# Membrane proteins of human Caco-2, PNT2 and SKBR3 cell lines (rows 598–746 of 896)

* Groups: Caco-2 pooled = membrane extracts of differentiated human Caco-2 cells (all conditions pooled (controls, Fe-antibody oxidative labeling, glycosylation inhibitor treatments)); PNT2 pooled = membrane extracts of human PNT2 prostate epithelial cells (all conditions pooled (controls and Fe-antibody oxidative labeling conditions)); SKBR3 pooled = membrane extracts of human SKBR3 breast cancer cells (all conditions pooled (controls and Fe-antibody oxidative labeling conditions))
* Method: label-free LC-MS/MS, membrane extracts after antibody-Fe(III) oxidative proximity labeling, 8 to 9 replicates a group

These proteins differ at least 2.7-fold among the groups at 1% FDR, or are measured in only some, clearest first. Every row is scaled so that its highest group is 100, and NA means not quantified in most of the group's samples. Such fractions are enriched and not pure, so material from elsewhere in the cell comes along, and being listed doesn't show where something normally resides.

* RPS6KA1 – Ribosomal protein S6 kinase alpha-1 | Caco-2 pooled = 20, PNT2 pooled = 100, SKBR3 pooled = NA
* H3C15 – Histone H3.2 | Caco-2 pooled = 16, PNT2 pooled = 100, SKBR3 pooled = 32
* EIF3E – Eukaryotic translation initiation factor 3 subunit E | Caco-2 pooled = 27, PNT2 pooled = 100, SKBR3 pooled = 67
* ATAD3B – ATPase family AAA domain-containing protein 3B | Caco-2 pooled = 31, PNT2 pooled = 100, SKBR3 pooled = 40
* MARK2 – Serine/threonine-protein kinase MARK2 | Caco-2 pooled = 28, PNT2 pooled = 33, SKBR3 pooled = 100
* SQLE – Squalene monooxygenase | Caco-2 pooled = NA, PNT2 pooled = 100, SKBR3 pooled = 27
* AHCTF1 – Protein ELYS | Caco-2 pooled = 31, PNT2 pooled = 100, SKBR3 pooled = 58
* SF3B1 – Splicing factor 3B subunit 1 | Caco-2 pooled = 34, PNT2 pooled = 100, SKBR3 pooled = 47
* NECTIN2 – Nectin-2 | Caco-2 pooled = 100, PNT2 pooled = 38, SKBR3 pooled = 32
* SNAP23 – Synaptosomal-associated protein 23 | Caco-2 pooled = 100, PNT2 pooled = 61, SKBR3 pooled = 37
* RFC5 – Replication factor C subunit 5 | Caco-2 pooled = 30, PNT2 pooled = 100, SKBR3 pooled = 40
* RPS12 – Small ribosomal subunit protein eS12 | Caco-2 pooled = 34, PNT2 pooled = 50, SKBR3 pooled = 100
* ALDH1B1 – Aldehyde dehydrogenase X, mitochondrial | Caco-2 pooled = 100, PNT2 pooled = 21, SKBR3 pooled = NA
* ITGA6 – Integrin alpha-6 | Caco-2 pooled = 42, PNT2 pooled = 100, SKBR3 pooled = NA
* SRSF3 – Serine/arginine-rich splicing factor 3 | Caco-2 pooled = 32, PNT2 pooled = 100, SKBR3 pooled = 76
* MGST2 – Microsomal glutathione S-transferase 2 | Caco-2 pooled = 100, PNT2 pooled = 27, SKBR3 pooled = 39
* EPHA1 – Ephrin type-A receptor 1 | Caco-2 pooled = 100, PNT2 pooled = 27, SKBR3 pooled = NA
* TMEM41B – Transmembrane protein 41B | Caco-2 pooled = 100, PNT2 pooled = 91, SKBR3 pooled = 30
* RARS1 – Arginine--tRNA ligase, cytoplasmic | Caco-2 pooled = 28, PNT2 pooled = 70, SKBR3 pooled = 100
* ARF4 – ADP-ribosylation factor 4 | Caco-2 pooled = 100, PNT2 pooled = 57, SKBR3 pooled = 24
* NUP160 – Nuclear pore complex protein Nup160 | Caco-2 pooled = 30, PNT2 pooled = 100, SKBR3 pooled = 42
* G3BP2 – Ras GTPase-activating protein-binding protein 2 | Caco-2 pooled = 29, PNT2 pooled = 100, SKBR3 pooled = 82
* OXA1L – Mitochondrial inner membrane protein OXA1L | Caco-2 pooled = 33, PNT2 pooled = 100, SKBR3 pooled = 55
* SLC52A2 – Solute carrier family 52, riboflavin transporter, member 2 | Caco-2 pooled = 45, PNT2 pooled = 100, SKBR3 pooled = 22
* SAR1B – Small COPII coat GTPase SAR1B | Caco-2 pooled = 100, PNT2 pooled = 25, SKBR3 pooled = NA
* LMNB2 – Lamin-B2 | Caco-2 pooled = 30, PNT2 pooled = 100, SKBR3 pooled = 49
* MGST1 – Microsomal glutathione S-transferase 1 | Caco-2 pooled = 33, PNT2 pooled = 100, SKBR3 pooled = 45
* SMC1A – Structural maintenance of chromosomes protein 1A | Caco-2 pooled = 34, PNT2 pooled = 100, SKBR3 pooled = 86
* STX6 – Syntaxin-6 | Caco-2 pooled = 100, PNT2 pooled = 34, SKBR3 pooled = 74
* PRPF6 – Pre-mRNA-processing factor 6 | Caco-2 pooled = 39, PNT2 pooled = 100, SKBR3 pooled = 36
* MYL6 – Myosin light polypeptide 6 | Caco-2 pooled = 100, PNT2 pooled = 57, SKBR3 pooled = 35
* PRKCSH – Glucosidase 2 subunit beta | Caco-2 pooled = 100, PNT2 pooled = 32, SKBR3 pooled = 37
* FTSJ3 – pre-rRNA 2'-O-ribose RNA methyltransferase FTSJ3 | Caco-2 pooled = 34, PNT2 pooled = 83, SKBR3 pooled = 100
* CAMK2G – Calcium/calmodulin-dependent protein kinase type II subunit gamma | Caco-2 pooled = 31, PNT2 pooled = NA, SKBR3 pooled = 100
* ATP5ME – ATP synthase F(0) complex subunit e, mitochondrial | Caco-2 pooled = 100, PNT2 pooled = 36, SKBR3 pooled = 63
* SLC12A9 – Solute carrier family 12 member 9 | Caco-2 pooled = 63, PNT2 pooled = 34, SKBR3 pooled = 100
* MAGED2 – Melanoma-associated antigen D2 | Caco-2 pooled = 77, PNT2 pooled = 26, SKBR3 pooled = 100
* S100A6 – Protein S100-A6 | Caco-2 pooled = 100, PNT2 pooled = 40, SKBR3 pooled = 35
* ROCK2 – Rho-associated protein kinase 2 | Caco-2 pooled = 100, PNT2 pooled = 26, SKBR3 pooled = 46
* KRAS – GTPase KRas | Caco-2 pooled = 100, PNT2 pooled = NA, SKBR3 pooled = 11
* ERGIC2 – Endoplasmic reticulum-Golgi intermediate compartment protein 2 | Caco-2 pooled = 100, PNT2 pooled = 72, SKBR3 pooled = 34
* OST4 – Dolichyl-diphosphooligosaccharide--protein glycosyltransferase subunit 4 | Caco-2 pooled = 100, PNT2 pooled = 48, SKBR3 pooled = 36
* LDHB – L-lactate dehydrogenase B chain | Caco-2 pooled = 100, PNT2 pooled = 52, SKBR3 pooled = 36
* RAP1A – Ras-related protein Rap-1A | Caco-2 pooled = 44, PNT2 pooled = 100, SKBR3 pooled = 13
* TMCO1 – Calcium load-activated calcium channel | Caco-2 pooled = 37, PNT2 pooled = 60, SKBR3 pooled = 100
* SORL1 – Sortilin-related receptor | Caco-2 pooled = 100, PNT2 pooled = NA, SKBR3 pooled = 38
* MT-ATP8 – ATP synthase F(0) complex subunit 8 | Caco-2 pooled = 100, PNT2 pooled = 34, SKBR3 pooled = 56
* RPS27 – Small ribosomal subunit protein eS27 | Caco-2 pooled = 37, PNT2 pooled = 69, SKBR3 pooled = 100
* DNAJC19 – Mitochondrial import inner membrane translocase subunit TIM14 | Caco-2 pooled = 100, PNT2 pooled = 30, SKBR3 pooled = 58
* ARPC1B – Actin-related protein 2/3 complex subunit 1B | Caco-2 pooled = 47, PNT2 pooled = 33, SKBR3 pooled = 100
* XPO1 – Exportin-1 | Caco-2 pooled = 37, PNT2 pooled = 100, SKBR3 pooled = 33
* NRM – Nurim | Caco-2 pooled = 36, PNT2 pooled = 100, SKBR3 pooled = 27
* EIF3B – Eukaryotic translation initiation factor 3 subunit B | Caco-2 pooled = 27, PNT2 pooled = 100, SKBR3 pooled = 50
* INF2 – Inverted formin-2 | Caco-2 pooled = 37, PNT2 pooled = 74, SKBR3 pooled = 100
* PSMC5 – 26S proteasome regulatory subunit 8 | Caco-2 pooled = 32, PNT2 pooled = 100, SKBR3 pooled = 79
* GOLGA5 – Golgin subfamily A member 5 | Caco-2 pooled = 100, PNT2 pooled = 72, SKBR3 pooled = 37
* YWHAQ – 14-3-3 protein theta | Caco-2 pooled = 100, PNT2 pooled = 30, SKBR3 pooled = 47
* CYB5A – Cytochrome b5 | Caco-2 pooled = 63, PNT2 pooled = 29, SKBR3 pooled = 100
* EWSR1 – RNA-binding protein EWS | Caco-2 pooled = 27, PNT2 pooled = 100, SKBR3 pooled = 83
* MT-ATP6 – ATP synthase F(0) complex subunit a | Caco-2 pooled = 100, PNT2 pooled = 32, SKBR3 pooled = 47
* BCL2L13 – Bcl-2-like protein 13 | Caco-2 pooled = 55, PNT2 pooled = 100, SKBR3 pooled = 28
* GATAD2B – Transcriptional repressor p66-beta | Caco-2 pooled = NA, PNT2 pooled = 31, SKBR3 pooled = 100
* UNC45A – Protein unc-45 homolog A | Caco-2 pooled = 41, PNT2 pooled = 100, SKBR3 pooled = 23
* TMEM87B – Transmembrane protein 87B | Caco-2 pooled = 100, PNT2 pooled = 34, SKBR3 pooled = 45
* CAMK2D – Calcium/calmodulin-dependent protein kinase type II subunit delta | Caco-2 pooled = 100, PNT2 pooled = NA, SKBR3 pooled = 21
* UGGT1 – UDP-glucose:glycoprotein glucosyltransferase 1 | Caco-2 pooled = 100, PNT2 pooled = 37, SKBR3 pooled = 76
* PAICS – Bifunctional phosphoribosylaminoimidazole carboxylase/phosphoribosylaminoimidazole succinocarboxamide synthetase | Caco-2 pooled = 36, PNT2 pooled = 100, SKBR3 pooled = 39
* GPRC5A – Retinoic acid-induced protein 3 | Caco-2 pooled = 48, PNT2 pooled = 100, SKBR3 pooled = NA
* TUBB4B – Tubulin beta-4B chain | Caco-2 pooled = 100, PNT2 pooled = 43, SKBR3 pooled = 32
* LRRC47 – Leucine-rich repeat-containing protein 47 | Caco-2 pooled = NA, PNT2 pooled = 28, SKBR3 pooled = 100
* DPAGT1 – UDP-N-acetylglucosamine--dolichyl-phosphate N-acetylglucosaminephosphotransferase | Caco-2 pooled = 98, PNT2 pooled = 36, SKBR3 pooled = 100
* H2BC11/H2BC17/H2BC3/… – Histone H2B type 1-J | Caco-2 pooled = 36, PNT2 pooled = 100, SKBR3 pooled = 65
* PACSIN3 – Protein kinase C and casein kinase substrate in neurons protein 3 | Caco-2 pooled = 100, PNT2 pooled = 28, SKBR3 pooled = NA
* DDX6 – Probable ATP-dependent RNA helicase DDX6 | Caco-2 pooled = 32, PNT2 pooled = 82, SKBR3 pooled = 100
* PSMD13 – 26S proteasome non-ATPase regulatory subunit 13 | Caco-2 pooled = 31, PNT2 pooled = 100, SKBR3 pooled = 50
* GDI2 – Rab GDP dissociation inhibitor beta | Caco-2 pooled = 73, PNT2 pooled = 37, SKBR3 pooled = 100
* PEX3 – Peroxisomal biogenesis factor 3 | Caco-2 pooled = 100, PNT2 pooled = 89, SKBR3 pooled = 36
* EIF5B – Eukaryotic translation initiation factor 5B | Caco-2 pooled = 29, PNT2 pooled = 100, SKBR3 pooled = 26
* MIF – Macrophage migration inhibitory factor | Caco-2 pooled = 100, PNT2 pooled = 36, SKBR3 pooled = 32
* VMA22 – Vacuolar ATPase assembly protein VMA22 | Caco-2 pooled = 100, PNT2 pooled = 35, SKBR3 pooled = 35
* TMUB1 – Transmembrane and ubiquitin-like domain-containing protein 1 | Caco-2 pooled = 44, PNT2 pooled = 100, SKBR3 pooled = 37
* NUP188 – Nucleoporin NUP188 | Caco-2 pooled = 73, PNT2 pooled = 100, SKBR3 pooled = 37
* U2AF1 – Splicing factor U2AF 35 kDa subunit | Caco-2 pooled = 37, PNT2 pooled = 100, SKBR3 pooled = 51
* UBR4 – E3 ubiquitin-protein ligase UBR4 | Caco-2 pooled = 29, PNT2 pooled = 100, SKBR3 pooled = 37
* GNB2 – Guanine nucleotide-binding protein G(I)/G(S)/G(T) subunit beta-2 | Caco-2 pooled = 100, PNT2 pooled = 29, SKBR3 pooled = 74
* ACTN1 – Alpha-actinin-1 | Caco-2 pooled = 35, PNT2 pooled = 100, SKBR3 pooled = NA
* FUBP3 – Far upstream element-binding protein 3 | Caco-2 pooled = NA, PNT2 pooled = 100, SKBR3 pooled = 35
* NOC2L – Nucleolar complex protein 2 homolog | Caco-2 pooled = 28, PNT2 pooled = 100, SKBR3 pooled = 71
* CNIH1 – Protein cornichon homolog 1 | Caco-2 pooled = 20, PNT2 pooled = 100, SKBR3 pooled = 21
* RAB11B – Ras-related protein Rab-11B | Caco-2 pooled = 100, PNT2 pooled = 21, SKBR3 pooled = 18
* SUSD2 – Sushi domain-containing protein 2 | Caco-2 pooled = 51, PNT2 pooled = NA, SKBR3 pooled = 100
* UACA – Uveal autoantigen with coiled-coil domains and ankyrin repeats | Caco-2 pooled = 28, PNT2 pooled = 100, SKBR3 pooled = NA
* NUCB1 – Nucleobindin-1 | Caco-2 pooled = 100, PNT2 pooled = 51, SKBR3 pooled = 33
* TM9SF1 – Transmembrane 9 superfamily member 1 | Caco-2 pooled = 37, PNT2 pooled = 69, SKBR3 pooled = 100
* SLC44A2 – Choline transporter-like protein 2 | Caco-2 pooled = 35, PNT2 pooled = 72, SKBR3 pooled = 100
* CAD – Multifunctional protein CAD | Caco-2 pooled = 32, PNT2 pooled = 100, SKBR3 pooled = 42
* ATG9A – Autophagy-related protein 9A | Caco-2 pooled = 100, PNT2 pooled = 79, SKBR3 pooled = 35
* MARS1 – Methionine--tRNA ligase, cytoplasmic | Caco-2 pooled = 29, PNT2 pooled = 45, SKBR3 pooled = 100
* ITGB4 – Integrin beta-4 | Caco-2 pooled = 49, PNT2 pooled = 100, SKBR3 pooled = NA
* PKMYT1 – Membrane-associated tyrosine- and threonine-specific cdc2-inhibitory kinase | Caco-2 pooled = NA, PNT2 pooled = 100, SKBR3 pooled = 36
* DDX46 – Probable ATP-dependent RNA helicase DDX46 | Caco-2 pooled = 36, PNT2 pooled = 100, SKBR3 pooled = NA
* CRYBG1 – Beta/gamma crystallin domain-containing protein 1 | Caco-2 pooled = NA, PNT2 pooled = 100, SKBR3 pooled = 35
* EPB41L2 – Band 4.1-like protein 2 | Caco-2 pooled = 100, PNT2 pooled = 42, SKBR3 pooled = NA
* SLC25A4 – ADP/ATP translocase 1 | Caco-2 pooled = 100, PNT2 pooled = 54, SKBR3 pooled = 37
* CLDN7 – Claudin-7 | Caco-2 pooled = 33, PNT2 pooled = 100, SKBR3 pooled = 32
* EIF3F – Eukaryotic translation initiation factor 3 subunit F | Caco-2 pooled = 37, PNT2 pooled = 100, SKBR3 pooled = 75
* ATXN10 – Ataxin-10 | Caco-2 pooled = 27, PNT2 pooled = 100, SKBR3 pooled = NA
* TMEM258 – Dolichyl-diphosphooligosaccharide--protein glycosyltransferase subunit TMEM258 | Caco-2 pooled = 100, PNT2 pooled = 35, SKBR3 pooled = 47
* TXNDC5 – Thioredoxin domain-containing protein 5 | Caco-2 pooled = 41, PNT2 pooled = 35, SKBR3 pooled = 100
* EDC4 – Enhancer of mRNA-decapping protein 4 | Caco-2 pooled = 56, PNT2 pooled = 100, SKBR3 pooled = 37
* H3C1 – Histone H3.1 | Caco-2 pooled = 35, PNT2 pooled = 100, SKBR3 pooled = 58
* PLOD2 – Procollagen-lysine,2-oxoglutarate 5-dioxygenase 2 | Caco-2 pooled = 40, PNT2 pooled = 100, SKBR3 pooled = NA
* RAP2B – Ras-related protein Rap-2b | Caco-2 pooled = 100, PNT2 pooled = 76, SKBR3 pooled = 29
* TMEM161A – Transmembrane protein 161A | Caco-2 pooled = 46, PNT2 pooled = 100, SKBR3 pooled = 36
* SEC16A – Protein transport protein Sec16A | Caco-2 pooled = 35, PNT2 pooled = 49, SKBR3 pooled = 100
* ALG8 – Dolichyl pyrophosphate Glc1Man9GlcNAc2 alpha-1,3-glucosyltransferase | Caco-2 pooled = 36, PNT2 pooled = 100, SKBR3 pooled = 68
* GPI – Glucose-6-phosphate isomerase | Caco-2 pooled = 100, PNT2 pooled = 35, SKBR3 pooled = 80
* MYCBP2 – E3 ubiquitin-protein ligase MYCBP2 | Caco-2 pooled = NA, PNT2 pooled = 39, SKBR3 pooled = 100
* PYGL – Glycogen phosphorylase, liver form | Caco-2 pooled = 100, PNT2 pooled = 44, SKBR3 pooled = NA
* ANXA6 – Annexin A6 | Caco-2 pooled = 50, PNT2 pooled = NA, SKBR3 pooled = 100
* MXRA7 – Matrix-remodeling-associated protein 7 | Caco-2 pooled = 100, PNT2 pooled = 34, SKBR3 pooled = NA
* NCOA5 – Nuclear receptor coactivator 5 | Caco-2 pooled = NA, PNT2 pooled = 34, SKBR3 pooled = 100
* PTPRG – Receptor-type tyrosine-protein phosphatase gamma | Caco-2 pooled = 47, PNT2 pooled = 100, SKBR3 pooled = NA
* SDF4 – 45 kDa calcium-binding protein | Caco-2 pooled = 100, PNT2 pooled = 36, SKBR3 pooled = 46
* NAA25 – N-alpha-acetyltransferase 25, NatB auxiliary subunit | Caco-2 pooled = NA, PNT2 pooled = 42, SKBR3 pooled = 100
* ABCF2 – ATP-binding cassette sub-family F member 2 | Caco-2 pooled = NA, PNT2 pooled = 100, SKBR3 pooled = 63
* PHIP – PH-interacting protein | Caco-2 pooled = NA, PNT2 pooled = 47, SKBR3 pooled = 100
* EIF4E – Eukaryotic translation initiation factor 4E | Caco-2 pooled = NA, PNT2 pooled = 48, SKBR3 pooled = 100
* CD276 – CD276 antigen | Caco-2 pooled = 51, PNT2 pooled = 100, SKBR3 pooled = NA
* NCAPG2 – Condensin-2 complex subunit G2 | Caco-2 pooled = NA, PNT2 pooled = 100, SKBR3 pooled = 44
* HIBADH – 3-hydroxyisobutyrate dehydrogenase, mitochondrial | Caco-2 pooled = 100, PNT2 pooled = NA, SKBR3 pooled = 38
* NCAPD3 – Condensin-2 complex subunit D3 | Caco-2 pooled = NA, PNT2 pooled = 100, SKBR3 pooled = 53
* PANX1 – Pannexin-1 | Caco-2 pooled = 58, PNT2 pooled = 100, SKBR3 pooled = NA
* PRRC2C – Protein PRRC2C | Caco-2 pooled = NA, PNT2 pooled = 57, SKBR3 pooled = 100
* FN1 – Fibronectin | Caco-2 pooled = 49, PNT2 pooled = 100, SKBR3 pooled = NA
* NMT1 – Glycylpeptide N-tetradecanoyltransferase 1 | Caco-2 pooled = NA, PNT2 pooled = 100, SKBR3 pooled = 56
* TSPAN6 – Tetraspanin-6 | Caco-2 pooled = 100, PNT2 pooled = 64, SKBR3 pooled = NA
* CA12 – Carbonic anhydrase 12 | Caco-2 pooled = 52, PNT2 pooled = NA, SKBR3 pooled = 100
* MET – Hepatocyte growth factor receptor | Caco-2 pooled = 100, PNT2 pooled = 58, SKBR3 pooled = NA
* SLC12A4 – Solute carrier family 12 member 4 | Caco-2 pooled = 100, PNT2 pooled = 54, SKBR3 pooled = NA
* ALDH2 – Aldehyde dehydrogenase, mitochondrial | Caco-2 pooled = 100, PNT2 pooled = NA, SKBR3 pooled = 57
* FANCI – Fanconi anemia group I protein | Caco-2 pooled = NA, PNT2 pooled = 100, SKBR3 pooled = 64
* NKRF – NF-kappa-B-repressing factor | Caco-2 pooled = NA, PNT2 pooled = 63, SKBR3 pooled = 100
* ITGA5 – Integrin alpha-5 | Caco-2 pooled = 100, PNT2 pooled = 65, SKBR3 pooled = NA
* EFR3A – Protein EFR3 homolog A | Caco-2 pooled = 66, PNT2 pooled = 100, SKBR3 pooled = NA
* DDX56 – Probable ATP-dependent RNA helicase DDX56 | Caco-2 pooled = NA, PNT2 pooled = 100, SKBR3 pooled = 61
* TRIP12 – E3 ubiquitin-protein ligase TRIP12 | Caco-2 pooled = NA, PNT2 pooled = 100, SKBR3 pooled = 64
* GFPT1 – Glutamine--fructose-6-phosphate aminotransferase [isomerizing] 1 | Caco-2 pooled = 100, PNT2 pooled = 63, SKBR3 pooled = NA
* SCCPDH – Saccharopine dehydrogenase-like oxidoreductase | Caco-2 pooled = 100, PNT2 pooled = 77, SKBR3 pooled = NA